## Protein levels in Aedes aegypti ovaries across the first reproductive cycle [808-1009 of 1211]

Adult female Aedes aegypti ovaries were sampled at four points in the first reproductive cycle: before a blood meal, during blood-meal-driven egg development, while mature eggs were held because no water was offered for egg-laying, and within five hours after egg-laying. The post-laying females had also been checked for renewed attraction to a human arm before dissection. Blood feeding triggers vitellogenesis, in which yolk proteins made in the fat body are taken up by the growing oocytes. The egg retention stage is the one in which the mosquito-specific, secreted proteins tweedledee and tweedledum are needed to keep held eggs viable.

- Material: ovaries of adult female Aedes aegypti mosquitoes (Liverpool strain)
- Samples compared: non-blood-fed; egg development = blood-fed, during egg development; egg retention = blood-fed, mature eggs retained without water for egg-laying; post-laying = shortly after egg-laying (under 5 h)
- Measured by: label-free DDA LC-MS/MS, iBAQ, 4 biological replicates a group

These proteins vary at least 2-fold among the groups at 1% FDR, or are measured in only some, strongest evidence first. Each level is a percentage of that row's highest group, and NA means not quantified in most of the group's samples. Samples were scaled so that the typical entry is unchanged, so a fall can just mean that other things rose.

- NHP2-like protein 1 homolog (XP_001656680.1): non-blood-fed = 100, egg development = 42, egg retention = 30, post-laying = 63
- eukaryotic translation initiation factor 3 subunit L (XP_001653862.1): non-blood-fed = 100, egg development = 77, egg retention = 31, post-laying = 47
- regucalcin isoform X3 (XP_021711598.1): non-blood-fed = 21, egg development = 28, egg retention = 100, post-laying = 17
- alcohol dehydrogenase class-3 (XP_021705167.1): non-blood-fed = 74, egg development = 29, egg retention = 100, post-laying = 42
- short coiled-coil protein homolog (XP_001648899.1): non-blood-fed = 23, egg development = 100, egg retention = 68, post-laying = NA
- calumenin (XP_021705470.1): non-blood-fed = 88, egg development = 100, egg retention = 21, post-laying = 76
- mitochondrial import inner membrane translocase subunit Tim8 (XP_001657489.1): non-blood-fed = 32, egg development = 100, egg retention = 33, post-laying = 19
- protein kinase C and casein kinase II substrate protein 3 isoform X2 (XP_021703279.1): non-blood-fed = 16, egg development = NA, egg retention = NA, post-laying = 100
- uncharacterized protein LOC110678186 (XP_021706501.1): non-blood-fed = 100, egg development = NA, egg retention = NA, post-laying = 22
- general transcriptional corepressor trfA isoform X1 (XP_001662584.2): non-blood-fed = 25, egg development = 14, egg retention = 100, post-laying = 18
- cytochrome c oxidase subunit 6B1 isoform X2 (XP_001653504.1): non-blood-fed = 26, egg development = 72, egg retention = 100, post-laying = 27
- secretory carrier-associated membrane protein 2 isoform X3 (XP_001647933.1): non-blood-fed = 15, egg development = NA, egg retention = NA, post-laying = 100
- aldose 1-epimerase (XP_001654671.2): non-blood-fed = 14, egg development = NA, egg retention = NA, post-laying = 100
- programmed cell death protein 6 (XP_001651590.1): non-blood-fed = 100, egg development = 25, egg retention = 32, post-laying = 53
- annexin B10 isoform X1 (XP_001650853.1): non-blood-fed = 61, egg development = 41, egg retention = 31, post-laying = 100
- tropomyosin-2 isoform X29 (XP_021707382.1): non-blood-fed = 26, egg development = 100, egg retention = 35, post-laying = 85
- cdc42 homolog (XP_021708848.1): non-blood-fed = 21, egg development = 16, egg retention = 48, post-laying = 100
- actin-like protein 6A (XP_001661589.1): non-blood-fed = 100, egg development = NA, egg retention = 17, post-laying = 44
- twinfilin (XP_001650844.2): non-blood-fed = NA, egg development = NA, egg retention = 100, post-laying = 15
- protein Notchless (XP_021703839.1): non-blood-fed = 100, egg development = 24, egg retention = 13, post-laying = 28
- uncharacterized protein LOC5580264 isoform X2 (XP_021711481.1): non-blood-fed = 91, egg development = 22, egg retention = 20, post-laying = 100
- proteasome activator complex subunit 3 (XP_001659750.2): non-blood-fed = 26, egg development = 100, egg retention = 20, post-laying = 42
- dynein heavy chain, cytoplasmic isoform X11 (XP_001658153.1): non-blood-fed = 20, egg development = 39, egg retention = 39, post-laying = 100
- heterogeneous nuclear ribonucleoprotein H3 isoform X1 (XP_001651725.1): non-blood-fed = 100, egg development = 72, egg retention = 31, post-laying = 96
- F-box-like/WD repeat-containing protein TBL1XR1 (XP_001656940.1): non-blood-fed = 100, egg development = NA, egg retention = 29, post-laying = 87
- DNA polymerase delta small subunit isoform X2 (XP_001658442.1): non-blood-fed = 23, egg development = NA, egg retention = 100, post-laying = 14
- tubulin--tyrosine ligase-like protein 12 (XP_021713150.1): non-blood-fed = 100, egg development = 14, egg retention = 47, post-laying = 51
- probable small nuclear ribonucleoprotein G (XP_001659450.1): non-blood-fed = 100, egg development = 44, egg retention = 25, post-laying = 56
- bifunctional methylenetetrahydrofolate dehydrogenase/cyclohydrolase, mitochondrial isoform X2 (XP_021706151.1): non-blood-fed = 100, egg development = 25, egg retention = NA, post-laying = 61
- phosphatidate phosphatase LPIN3 (XP_021695358.1): non-blood-fed = 45, egg development = 19, egg retention = 22, post-laying = 100
- ubiquitin-60S ribosomal protein L40 (XP_001652028.1): non-blood-fed = 27, egg development = 65, egg retention = 100, post-laying = 29
- RNA polymerase II degradation factor 1 (XP_001648422.1): non-blood-fed = NA, egg development = 100, egg retention = NA, post-laying = 14
- cytochrome b5 (XP_001660580.2): non-blood-fed = 67, egg development = 21, egg retention = 86, post-laying = 100
- protein-L-isoaspartate(D-aspartate) O-methyltransferase (XP_001647679.1): non-blood-fed = 100, egg development = 19, egg retention = 27, post-laying = 66
- DEAD-box helicase Dbp80 (XP_001662155.1): non-blood-fed = 100, egg development = 19, egg retention = 26, post-laying = 62
- uncharacterized protein LOC5571135 (XP_001659577.1): non-blood-fed = 16, egg development = 38, egg retention = 100, post-laying = 72
- aminoacylase-1B isoform X2 (XP_001655182.1): non-blood-fed = 22, egg development = NA, egg retention = NA, post-laying = 100
- ADP-ribosylation factor 2 (XP_021705306.1): non-blood-fed = 42, egg development = 100, egg retention = 27, post-laying = 81
- succinate--CoA ligase (XP_001661866.1): non-blood-fed = 29, egg development = NA, egg retention = 9, post-laying = 100
- amidophosphoribosyltransferase (XP_021694877.1): non-blood-fed = 100, egg development = NA, egg retention = NA, post-laying = 30
- thioredoxin domain-containing protein 17 (XP_001664307.1): non-blood-fed = 31, egg development = 71, egg retention = 100, post-laying = 24
- bifunctional glutamate/proline--tRNA ligase (XP_021712876.1): non-blood-fed = 89, egg development = 66, egg retention = 29, post-laying = 100
- 6-pyruvoyl tetrahydrobiopterin synthase (XP_011493478.16-pyruvoyltetrahydrobiopte): non-blood-fed = 100, egg development = 43, egg retention = 19, post-laying = 51
- NADH dehydrogenase [ubiquinone] 1 subunit C2 (XP_001651717.1): non-blood-fed = 53, egg development = 28, egg retention = 20, post-laying = 100
- COP9 signalosome complex subunit 1b (XP_021699402.1): non-blood-fed = 100, egg development = 22, egg retention = 27, post-laying = 43
- DET1- and DDB1-associated protein 1 (XP_001662161.1): non-blood-fed = 55, egg development = 100, egg retention = 88, post-laying = 20
- CAD protein (XP_021698953.1): non-blood-fed = 100, egg development = 27, egg retention = 90, post-laying = 87
- exportin-1 (XP_021700629.1): non-blood-fed = 100, egg development = 32, egg retention = 24, post-laying = 89
- eukaryotic initiation factor 4A-III (XP_001648723.1): non-blood-fed = 77, egg development = 20, egg retention = NA, post-laying = 100
- DNA replication licensing factor Mcm5 (XP_001662466.1): non-blood-fed = 52, egg development = 17, egg retention = 100, post-laying = 76
- NADH dehydrogenase [ubiquinone] 1 alpha subcomplex subunit 5 (XP_001649896.2): non-blood-fed = 61, egg development = 18, egg retention = 24, post-laying = 100
- pentatricopeptide repeat-containing protein 2, mitochondrial (XP_001649051.1): non-blood-fed = 20, egg development = NA, egg retention = NA, post-laying = 100
- conserved oligomeric Golgi complex subunit 6 isoform X1 (XP_001653603.2): non-blood-fed = 100, egg development = NA, egg retention = NA, post-laying = 18
- target of rapamycin (XP_021703838.1): non-blood-fed = 69, egg development = 18, egg retention = NA, post-laying = 100
- ATP-dependent Clp protease proteolytic subunit, mitochondrial-like (XP_021702418.1): non-blood-fed = 27, egg development = NA, egg retention = NA, post-laying = 100
- longitudinals lacking protein, isoforms J/P/Q/S/Z isoform X4 (XP_021699976.1): non-blood-fed = 20, egg development = NA, egg retention = NA, post-laying = 100
- uncharacterized protein LOC5577147 isoform X3 (XP_021699235.1): non-blood-fed = 100, egg development = 32, egg retention = 33, post-laying = 83
- proton-coupled amino acid transporter-like protein pathetic (XP_021695373.1): non-blood-fed = 16, egg development = 100, egg retention = NA, post-laying = 71
- eukaryotic initiation factor 4A (XP_001656676.1): non-blood-fed = 68, egg development = 100, egg retention = 85, post-laying = 38
- lissencephaly-1 homolog (XP_021709872.1): non-blood-fed = 65, egg development = 18, egg retention = NA, post-laying = 100
- nuclear RNA export factor 2 (XP_001651793.1): non-blood-fed = 100, egg development = 30, egg retention = 27, post-laying = 98
- protein valois (XP_001658432.1): non-blood-fed = 100, egg development = 19, egg retention = 17, post-laying = 29
- COP9 signalosome complex subunit 2 (XP_001651398.1): non-blood-fed = 100, egg development = 15, egg retention = 71, post-laying = 71
- activator of 90 kDa heat shock protein ATPase homolog 1 (XP_001651557.2): non-blood-fed = 100, egg development = 28, egg retention = 19, post-laying = 64
- glia maturation factor gamma (XP_001663974.1): non-blood-fed = 79, egg development = 27, egg retention = 32, post-laying = 100
- 1,5-anhydro-D-fructose reductase (XP_001648460.21): non-blood-fed = 100, egg development = 26, egg retention = 73, post-laying = 46
- bifunctional purine biosynthesis protein PURH (XP_001662952.2): non-blood-fed = 54, egg development = 24, egg retention = 100, post-laying = 41
- polypyrimidine tract-binding protein 2 isoform X8 (XP_021713310.1): non-blood-fed = 72, egg development = 17, egg retention = NA, post-laying = 100
- N-terminal kinase-like protein isoform X2 (XP_021696648.1): non-blood-fed = 100, egg development = NA, egg retention = NA, post-laying = 25
- ubiquitin-conjugating enzyme E2-17 kDa (XP_021701844.1): non-blood-fed = 35, egg development = 68, egg retention = 100, post-laying = 63
- coatomer subunit gamma (XP_021703192.1): non-blood-fed = 35, egg development = 42, egg retention = 25, post-laying = 100
- T-complex protein 1 subunit alpha (XP_001659922.2): non-blood-fed = 32, egg development = 63, egg retention = 100, post-laying = 49
- uncharacterized protein LOC5570039 isoform X2 (XP_001658929.1): non-blood-fed = NA, egg development = 100, egg retention = 91, post-laying = 18
- protein krasavietz (XP_001655820.1): non-blood-fed = 87, egg development = 53, egg retention = 34, post-laying = 100
- cytoplasmic dynein 1 light intermediate chain 1 (XP_001661298.1): non-blood-fed = 18, egg development = 100, egg retention = 47, post-laying = 28
- GPN-loop GTPase 1 (XP_001660613.1): non-blood-fed = 100, egg development = 22, egg retention = 52, post-laying = 53
- putative E3 ubiquitin-protein ligase UBR7 (XP_021704020.1): non-blood-fed = 24, egg development = 100, egg retention = NA, post-laying = NA
- uncharacterized protein LOC5573031 isoform X2 (XP_001654363.1): non-blood-fed = 33, egg development = 62, egg retention = 37, post-laying = 100
- DNA replication licensing factor Mcm6 (XP_001662645.1): non-blood-fed = 80, egg development = 28, egg retention = 100, post-laying = 70
- PDZ and LIM domain protein 7 isoform X1 (XP_021699214.1): non-blood-fed = 33, egg development = 18, egg retention = 90, post-laying = 100
- vacuolar protein sorting-associated protein 35 isoform X3 (XP_021696034.1): non-blood-fed = 65, egg development = 29, egg retention = 23, post-laying = 100
- importin-9 isoform X2 (XP_001649140.1): non-blood-fed = 46, egg development = 25, egg retention = 100, post-laying = 23
- programmed cell death protein 5 (XP_001652052.1): non-blood-fed = 76, egg development = 86, egg retention = 100, post-laying = 21
- splicing factor 3B subunit 2 isoform X2 (XP_021697097.1): non-blood-fed = 100, egg development = NA, egg retention = NA, post-laying = 16
- MIP18 family protein CG7949 (XP_021697067.1): non-blood-fed = 100, egg development = 18, egg retention = NA, post-laying = 37
- adenylosuccinate lyase (XP_021694181.1): non-blood-fed = 64, egg development = 21, egg retention = 100, post-laying = 61
- programmed cell death protein 2 isoform X1 (XP_001664109.2): non-blood-fed = 20, egg development = 100, egg retention = NA, post-laying = 36
- pantothenate kinase 4 isoform X2 (XP_001652140.1): non-blood-fed = 87, egg development = 33, egg retention = 20, post-laying = 100
- enhancer of mRNA-decapping protein 4 homolog isoform X2 (XP_021701681.1): non-blood-fed = 30, egg development = 100, egg retention = 50, post-laying = 21
- 60S ribosomal protein L12 (XP_001647834.1): non-blood-fed = 45, egg development = 100, egg retention = 39, post-laying = 50
- zinc finger MYM-type protein 4 (XP_021707707.1): non-blood-fed = 32, egg development = NA, egg retention = NA, post-laying = 100
- TIP41-like protein (XP_001662575.2): non-blood-fed = 100, egg development = 28, egg retention = NA, post-laying = 22
- coatomer subunit beta isoform X2 (XP_001657383.2): non-blood-fed = 44, egg development = 51, egg retention = 27, post-laying = 100
- ribosome biogenesis protein WDR12 homolog (XP_001650205.1): non-blood-fed = 94, egg development = 22, egg retention = NA, post-laying = 100
- RNA exonuclease 1 (XP_001652178.2): non-blood-fed = 100, egg development = 26, egg retention = NA, post-laying = 86
- SUMO-activating enzyme subunit 1 (XP_001647884.1): non-blood-fed = 100, egg development = 25, egg retention = 82, post-laying = 55
- phosphoglycerate kinase (XP_001650133.1): non-blood-fed = 42, egg development = 36, egg retention = 100, post-laying = 66
- CD109 antigen (XP_021702423.1): non-blood-fed = 19, egg development = 96, egg retention = 100, post-laying = 18
- RNA-binding protein 8A (XP_001652167.1): non-blood-fed = 100, egg development = 33, egg retention = NA, post-laying = 69
- tubulin beta chain (XP_001650331.1): non-blood-fed = 83, egg development = 35, egg retention = 33, post-laying = 100
- L-aminoadipate-semialdehyde dehydrogenase-phosphopantetheinyl transferase (XP_001664136.2): non-blood-fed = 100, egg development = NA, egg retention = NA, post-laying = 19
- 37 kDa salivary gland allergen Aed a 2-like (XP_001659374.1): non-blood-fed = NA, egg development = 83, egg retention = 100, post-laying = 28
- actin-5C (XP_001655176.1): non-blood-fed = 36, egg development = 45, egg retention = 52, post-laying = 100
- thioredoxin reductase 1, mitochondrial isoform X4 (XP_001662665.1): non-blood-fed = 31, egg development = 63, egg retention = 100, post-laying = 53
- uncharacterized protein LOC5576918 (XP_001663015.2): non-blood-fed = 25, egg development = 28, egg retention = 83, post-laying = 100
- caldesmon-like (XP_021706492.1): non-blood-fed = 100, egg development = 22, egg retention = NA, post-laying = 27
- uncharacterized protein LOC5568498 (XP_001652321.1): non-blood-fed = 99, egg development = 66, egg retention = 30, post-laying = 100
- 60S acidic ribosomal protein P1 (XP_001656939.1): non-blood-fed = 59, egg development = 100, egg retention = 56, post-laying = 35
- nudC domain-containing protein 1 (XP_001662978.1): non-blood-fed = 100, egg development = 28, egg retention = 23, post-laying = 39
- U6 snRNA-associated Sm-like protein LSm1 (XP_001656966.1): non-blood-fed = 71, egg development = NA, egg retention = 100, post-laying = 19
- microtubule-associated protein Jupiter isoform X4 (XP_021705622.1): non-blood-fed = 57, egg development = 100, egg retention = NA, post-laying = 23
- ubiquitin-conjugating enzyme E2-22 kDa (XP_001648569.1): non-blood-fed = 26, egg development = 34, egg retention = 100, post-laying = 23
- synapse-associated protein of 47 kDa isoform X4 (XP_021706918.1): non-blood-fed = 45, egg development = 100, egg retention = 28, post-laying = 26
- 40S ribosomal protein S15 (XP_001661827.1): non-blood-fed = 51, egg development = 100, egg retention = 39, post-laying = 37
- CD2-associated protein (XP_021713139.1): non-blood-fed = 26, egg development = 83, egg retention = 21, post-laying = 100
- serine--tRNA ligase, cytoplasmic (XP_001650201.1): non-blood-fed = 44, egg development = 100, egg retention = 36, post-laying = 35
- glutathione S-transferase 1 (XP_001658755.1): non-blood-fed = 75, egg development = 27, egg retention = 100, post-laying = 51
- nedd8-activating enzyme E1 catalytic subunit (XP_001662412.1): non-blood-fed = 73, egg development = 22, egg retention = 100, post-laying = 35
- muscle LIM protein Mlp84B isoform X1 (XP_021706262.1): non-blood-fed = 77, egg development = 41, egg retention = 26, post-laying = 100
- lactoylglutathione lyase isoform X2 (XP_021707109.1): non-blood-fed = 70, egg development = 67, egg retention = 100, post-laying = 28
- cytochrome b-c1 complex subunit 7 (XP_001652964.1): non-blood-fed = 41, egg development = 100, egg retention = 24, post-laying = 79
- 40S ribosomal protein S24 (XP_001649979.1): non-blood-fed = 40, egg development = 100, egg retention = 69, post-laying = 67
- vacuolar protein sorting-associated protein 13C isoform X7 (XP_021697210.1): non-blood-fed = 26, egg development = NA, egg retention = NA, post-laying = 100
- 39S ribosomal protein L41, mitochondrial (XP_001661823.1): non-blood-fed = 66, egg development = 100, egg retention = NA, post-laying = 13
- probable nuclear transport factor 2 isoform X1 (XP_001654039.1): non-blood-fed = 49, egg development = 75, egg retention = 100, post-laying = 33
- uncharacterized protein LOC23687936 (XP_011493344.1): non-blood-fed = 43, egg development = 100, egg retention = 44, post-laying = 40
- phytanoyl-CoA dioxygenase domain-containing protein 1 (XP_001657669.2): non-blood-fed = 26, egg development = NA, egg retention = NA, post-laying = 100
- protein KTI12 homolog (XP_021705202.1): non-blood-fed = 100, egg development = NA, egg retention = NA, post-laying = 21
- activating signal cointegrator 1 complex subunit 1 (XP_001661326.1): non-blood-fed = 100, egg development = NA, egg retention = NA, post-laying = 26
- protein VAC14 homolog (XP_001655315.1): non-blood-fed = 25, egg development = 25, egg retention = NA, post-laying = 100
- proteasome subunit alpha type-5 (XP_001648894.1): non-blood-fed = 100, egg development = 41, egg retention = 39, post-laying = 53
- splicing factor 3A subunit 3 (XP_001662502.1): non-blood-fed = 100, egg development = 24, egg retention = NA, post-laying = 45
- afadin isoform X6 (XP_021692991.1): non-blood-fed = 21, egg development = NA, egg retention = NA, post-laying = 100
- histone deacetylase Rpd3 (XP_021696170.1): non-blood-fed = 100, egg development = 59, egg retention = 21, post-laying = 62
- pyruvate dehydrogenase E1 component subunit beta, mitochondrial (XP_001648922.2): non-blood-fed = 17, egg development = NA, egg retention = NA, post-laying = 100
- probable small nuclear ribonucleoprotein E (XP_001661504.1): non-blood-fed = 100, egg development = 33, egg retention = 32, post-laying = 64
- trans-1,2-dihydrobenzene-1,2-diol dehydrogenase isoform X1 (XP_001655538.2trans-1): non-blood-fed = 60, egg development = NA, egg retention = 100, post-laying = 29
- MICOS complex subunit Mic19 (XP_001648362.2): non-blood-fed = 47, egg development = 100, egg retention = 26, post-laying = 45
- adenylate kinase isoenzyme 6 homolog (XP_021694849.1): non-blood-fed = 42, egg development = 21, egg retention = 100, post-laying = 29
- atlastin (XP_021713227.1): non-blood-fed = NA, egg development = 22, egg retention = 29, post-laying = 100
- uncharacterized protein LOC5580159 (XP_021709395.1): non-blood-fed = 100, egg development = 23, egg retention = 24, post-laying = 47
- vacuolar protein sorting-associated protein 16 homolog (XP_001660915.1): non-blood-fed = 100, egg development = NA, egg retention = NA, post-laying = 43
- chorion peroxidase (XP_001656955.2): non-blood-fed = 20, egg development = NA, egg retention = 55, post-laying = 100
- uncharacterized protein LOC5576223 (XP_001656001.1): non-blood-fed = 97, egg development = 22, egg retention = NA, post-laying = 100
- cAMP-dependent protein kinase type I regulatory subunit isoform X3 (XP_021696107.1): non-blood-fed = 37, egg development = 34, egg retention = 28, post-laying = 100
- cysteine proteinase inhibitor 1 (XP_021694028.1): non-blood-fed = 52, egg development = 24, egg retention = 91, post-laying = 100
- ribosomal protein S6 kinase beta-2 isoform X5 (XP_021696567.1): non-blood-fed = 43, egg development = NA, egg retention = 100, post-laying = 22
- coiled-coil domain-containing protein 124 (XP_021709361.1): non-blood-fed = 54, egg development = 100, egg retention = 49, post-laying = 20
- arginine kinase isoform X1 (XP_021697332.1): non-blood-fed = 43, egg development = 56, egg retention = 100, post-laying = 100
- eukaryotic translation initiation factor 4 gamma 3 (XP_021702797.1): non-blood-fed = 40, egg development = 65, egg retention = 100, post-laying = 28
- eukaryotic translation initiation factor 3 subunit H (XP_001658759.1): non-blood-fed = 100, egg development = 69, egg retention = 32, post-laying = 56
- uncharacterized protein LOC5573121 (XP_001660737.2): non-blood-fed = 20, egg development = 100, egg retention = 79, post-laying = 29
- SUMO-activating enzyme subunit 2 (XP_021700868.1): non-blood-fed = 94, egg development = 33, egg retention = 100, post-laying = 57
- dynactin subunit 2 (XP_021706163.1): non-blood-fed = 93, egg development = 48, egg retention = 26, post-laying = 100
- isochorismatase domain-containing protein 1-like (XP_021709200.1): non-blood-fed = 80, egg development = 46, egg retention = 26, post-laying = 100
- V-type proton ATPase subunit H isoform X2 (XP_001652018.1): non-blood-fed = 33, egg development = 25, egg retention = 76, post-laying = 100
- hexokinase type 2 isoform X2 (XP_011493158.1): non-blood-fed = 100, egg development = 25, egg retention = 81, post-laying = 88
- chromobox protein homolog 1-like (XP_021696901.1): non-blood-fed = 100, egg development = NA, egg retention = NA, post-laying = 17
- guanylate kinase isoform X3 (XP_021708767.1): non-blood-fed = 72, egg development = 86, egg retention = 100, post-laying = 21
- dual specificity mitogen-activated protein kinase kinase dSOR1 (XP_021704453.1): non-blood-fed = 24, egg development = NA, egg retention = NA, post-laying = 100
- ras-like GTP-binding protein Rho1 isoform X2 (XP_001656390.1): non-blood-fed = 33, egg development = 32, egg retention = 85, post-laying = 100
- ubiquitin-conjugating enzyme E2 H (XP_021693219.1): non-blood-fed = 79, egg development = NA, egg retention = 27, post-laying = 100
- mitogen-activated protein kinase 14B isoform X1 (XP_021709976.1): non-blood-fed = 94, egg development = 23, egg retention = 26, post-laying = 100
- actin-interacting protein 1 (XP_001661907.1): non-blood-fed = 38, egg development = 75, egg retention = 100, post-laying = 50
- N-alpha-acetyltransferase 15, NatA auxiliary subunit (XP_021710553.1): non-blood-fed = 100, egg development = 28, egg retention = 46, post-laying = 67
- uncharacterized protein LOC5576103 (XP_001662448.1): non-blood-fed = 36, egg development = 100, egg retention = 97, post-laying = 29
- probable elongation factor 1-delta isoform X3 (XP_001659921.1): non-blood-fed = 87, egg development = 100, egg retention = 69, post-laying = 39
- ethanolamine-phosphate cytidylyltransferase isoform X4 (XP_021702555.1): non-blood-fed = NA, egg development = NA, egg retention = 100, post-laying = 25
- 40S ribosomal protein S6 (XP_001647931.1): non-blood-fed = 45, egg development = 100, egg retention = 58, post-laying = 37
- signal recognition particle 54 kDa protein (XP_021695011.1): non-blood-fed = 100, egg development = 58, egg retention = 21, post-laying = 62
- ras-related protein Rab-2A (XP_001650005.1): non-blood-fed = 27, egg development = 23, egg retention = 30, post-laying = 100
- single-stranded DNA-binding protein, mitochondrial (XP_001657692.1): non-blood-fed = 33, egg development = 100, egg retention = NA, post-laying = 24
- glutamate-rich WD repeat-containing protein 1 (XP_001660583.2): non-blood-fed = 100, egg development = 39, egg retention = 29, post-laying = 81
- exportin-4 (XP_021710756.1): non-blood-fed = 100, egg development = 25, egg retention = NA, post-laying = 37
- eukaryotic peptide chain release factor subunit 1 (XP_021707889.1): non-blood-fed = 25, egg development = 100, egg retention = 78, post-laying = 49
- glutathione synthetase isoform X2 (XP_001653706.2): non-blood-fed = 51, egg development = 21, egg retention = 33, post-laying = 100
- bystin (XP_001647934.2): non-blood-fed = 100, egg development = 21, egg retention = NA, post-laying = 38
- COP9 signalosome complex subunit 3 (XP_001661171.1): non-blood-fed = 100, egg development = 28, egg retention = 50, post-laying = 50
- 5-3 exoribonuclease 1 (XP_021709659.15'-3'exoribonuclease1[Aede): non-blood-fed = 25, egg development = NA, egg retention = NA, post-laying = 100
- tRNA (guanine-N(7)-)-methyltransferase non-catalytic subunit wuho (XP_001649398.2): non-blood-fed = 100, egg development = NA, egg retention = NA, post-laying = 28
- kelch domain-containing protein 4 (XP_001660646.2): non-blood-fed = 100, egg development = 28, egg retention = 37, post-laying = 60
- exportin-2 (XP_001653427.2): non-blood-fed = 55, egg development = 36, egg retention = 100, post-laying = 37
- 60S ribosomal protein L4 (XP_001660544.1): non-blood-fed = 42, egg development = 100, egg retention = 62, post-laying = 40
- modifier of mdg4 isoform X7 (XP_021693969.1): non-blood-fed = 100, egg development = 25, egg retention = 35, post-laying = 76
- leucine-rich repeat transmembrane neuronal protein 3 (XP_001659164.1): non-blood-fed = 56, egg development = 100, egg retention = 38, post-laying = 93
- protein D2 (XP_001658443.1): non-blood-fed = 52, egg development = 62, egg retention = 100, post-laying = 27
- protein LTV1 homolog (XP_001657473.1): non-blood-fed = 50, egg development = 100, egg retention = NA, post-laying = 22
- zinc finger RNA-binding protein isoform X2 (XP_021708160.1): non-blood-fed = 100, egg development = 25, egg retention = 52, post-laying = 88
- putative mediator of RNA polymerase II transcription subunit 26 isoform X4 (XP_021704195.1): non-blood-fed = 30, egg development = NA, egg retention = 100, post-laying = 49
- uncharacterized protein LOC5569767 (XP_001652982.2): non-blood-fed = 76, egg development = 42, egg retention = 31, post-laying = 100
- ATP synthase subunit delta, mitochondrial (XP_011492970.2): non-blood-fed = 26, egg development = 100, egg retention = 33, post-laying = 36
- eukaryotic translation initiation factor 3 subunit M (XP_001648944.1): non-blood-fed = 36, egg development = 46, egg retention = 100, post-laying = 35
- vacuolar protein sorting-associated protein 28 homolog (XP_001661380.1): non-blood-fed = 100, egg development = NA, egg retention = NA, post-laying = 27
- annulin isoform X2 (XP_021702765.1): non-blood-fed = 26, egg development = NA, egg retention = NA, post-laying = 100
- glutathione S-transferase 1 (XP_021706303.1): non-blood-fed = 100, egg development = 36, egg retention = 59, post-laying = 98
- serine protease easter (XP_001650301.1): non-blood-fed = NA, egg development = 24, egg retention = 100, post-laying = NA
- stress-induced-phosphoprotein 1 (XP_001648490.1): non-blood-fed = 100, egg development = 75, egg retention = 73, post-laying = 40
- synaptobrevin isoform X4 (XP_021696670.1): non-blood-fed = 29, egg development = NA, egg retention = NA, post-laying = 100
- Golgi phosphoprotein 3 homolog sauron (XP_001650135.1): non-blood-fed = 27, egg development = 75, egg retention = 35, post-laying = 100
- actin-related protein 2 isoform X2 (XP_001655658.1): non-blood-fed = 32, egg development = NA, egg retention = NA, post-laying = 100
- 60S ribosomal protein L17 (XP_021709482.1): non-blood-fed = 41, egg development = 100, egg retention = 77, post-laying = 45
- acidic leucine-rich nuclear phosphoprotein 32 family member A (XP_001659163.2): non-blood-fed = 73, egg development = 100, egg retention = 35, post-laying = 71